Polar metabolites in mouse serum across six anesthesia and euthanasia methods

Adult male C57BL/6J mice were fasted for five hours and then killed by cervical dislocation, carbon dioxide or isoflurane overdose, or kept alive under deep continuous isoflurane, ketamine or pentobarbital anesthesia while blood was drawn and serum prepared. Blood taken after death comes from a stopped circulation, in which cells can release their contents into the fluid.

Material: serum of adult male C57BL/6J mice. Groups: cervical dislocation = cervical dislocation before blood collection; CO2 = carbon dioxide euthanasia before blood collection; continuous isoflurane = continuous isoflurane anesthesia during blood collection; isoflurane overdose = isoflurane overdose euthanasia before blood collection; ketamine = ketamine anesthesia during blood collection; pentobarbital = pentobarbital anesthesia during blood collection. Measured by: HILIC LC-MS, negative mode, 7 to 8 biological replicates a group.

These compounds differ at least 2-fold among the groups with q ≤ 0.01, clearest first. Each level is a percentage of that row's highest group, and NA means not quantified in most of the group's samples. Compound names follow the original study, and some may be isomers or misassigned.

Xanthosine: cervical dislocation = 33, CO2 = 100, continuous isoflurane = <1, isoflurane overdose = 34, ketamine = 1, pentobarbital = <1; Xanthine: cervical dislocation = 62, CO2 = 100, continuous isoflurane = <1, isoflurane overdose = 35, ketamine = <1, pentobarbital = <1; Succinic acid: cervical dislocation = 66, CO2 = 100, continuous isoflurane = 2, isoflurane overdose = 82, ketamine = 6, pentobarbital = 2; Glutathione disulfide: cervical dislocation = 60, CO2 = 100, continuous isoflurane = 2, isoflurane overdose = 55, ketamine = 5, pentobarbital = 4; Adenine: cervical dislocation = 47, CO2 = 100, continuous isoflurane = 1, isoflurane overdose = 87, ketamine = 15, pentobarbital = 2; Glutathione: cervical dislocation = 66, CO2 = 100, continuous isoflurane = 8, isoflurane overdose = 52, ketamine = 4, pentobarbital = 14; Uridine: cervical dislocation = 60, CO2 = 74, continuous isoflurane = 7, isoflurane overdose = 100, ketamine = 17, pentobarbital = 5; Uracil: cervical dislocation = 61, CO2 = 75, continuous isoflurane = 10, isoflurane overdose = 100, ketamine = 20, pentobarbital = 6; Lactic acid: cervical dislocation = 100, CO2 = 70, continuous isoflurane = 18, isoflurane overdose = 72, ketamine = 11, pentobarbital = 22; Hexose phosphate: cervical dislocation = 100, CO2 = 75, continuous isoflurane = 18, isoflurane overdose = 22, ketamine = 5, pentobarbital = 23; Ribulose 5-phosphate or Ribose 5-phosphate: cervical dislocation = 100, CO2 = 85, continuous isoflurane = 17, isoflurane overdose = 40, ketamine = 14, pentobarbital = 19; Glycerol 3-phosphate: cervical dislocation = 100, CO2 = 96, continuous isoflurane = 14, isoflurane overdose = 45, ketamine = 16, pentobarbital = 22; Phosphocreatine: cervical dislocation = 76, CO2 = 17, continuous isoflurane = 55, isoflurane overdose = 16, ketamine = 40, pentobarbital = 100; AMP: cervical dislocation = 70, CO2 = 100, continuous isoflurane = 47, isoflurane overdose = 44, ketamine = 4, pentobarbital = 57; Glutamic acid: cervical dislocation = 100, CO2 = 52, continuous isoflurane = 49, isoflurane overdose = 39, ketamine = 24, pentobarbital = 46; Taurine: cervical dislocation = 100, CO2 = 79, continuous isoflurane = 50, isoflurane overdose = 44, ketamine = 34, pentobarbital = 42.
Leucine or Isoleucine: cervical dislocation = 85, CO2 = 98, continuous isoflurane = 76, isoflurane overdose = 100, ketamine = 52, pentobarbital = 36; 2-Oxoglutaric acid: cervical dislocation = 100, CO2 = 65, continuous isoflurane = 29, isoflurane overdose = 65, ketamine = 21, pentobarbital = 41; Malic acid: cervical dislocation = 100, CO2 = 84, continuous isoflurane = 32, isoflurane overdose = 84, ketamine = 38, pentobarbital = 45; 3-Phosphoglyceric acid: cervical dislocation = 100, CO2 = 68, continuous isoflurane = 48, isoflurane overdose = 39, ketamine = 17, pentobarbital = 40; Aspartic acid: cervical dislocation = 100, CO2 = 62, continuous isoflurane = 49, isoflurane overdose = 33, ketamine = 32, pentobarbital = 44; PS 38:4: cervical dislocation = 44, CO2 = 41, continuous isoflurane = 100, isoflurane overdose = 31, ketamine = 24, pentobarbital = 27; Hypoxanthine: cervical dislocation = 72, CO2 = 94, continuous isoflurane = 38, isoflurane overdose = 100, ketamine = 63, pentobarbital = 56; Gluconic acid: cervical dislocation = 79, CO2 = 82, continuous isoflurane = 40, isoflurane overdose = 70, ketamine = 100, pentobarbital = 45.

Xanthosine, xanthine, succinic acid and both reduced and oxidized glutathione are abundant in serum after carbon dioxide, cervical dislocation or isoflurane overdose, but near background in the anesthetized groups. Intracellular metabolites such as hexose phosphate, ribose phosphate and glutathione in serum point to release from blood or tissue cells after death. Serum from euthanized animals therefore differs from circulating serum in a living animal.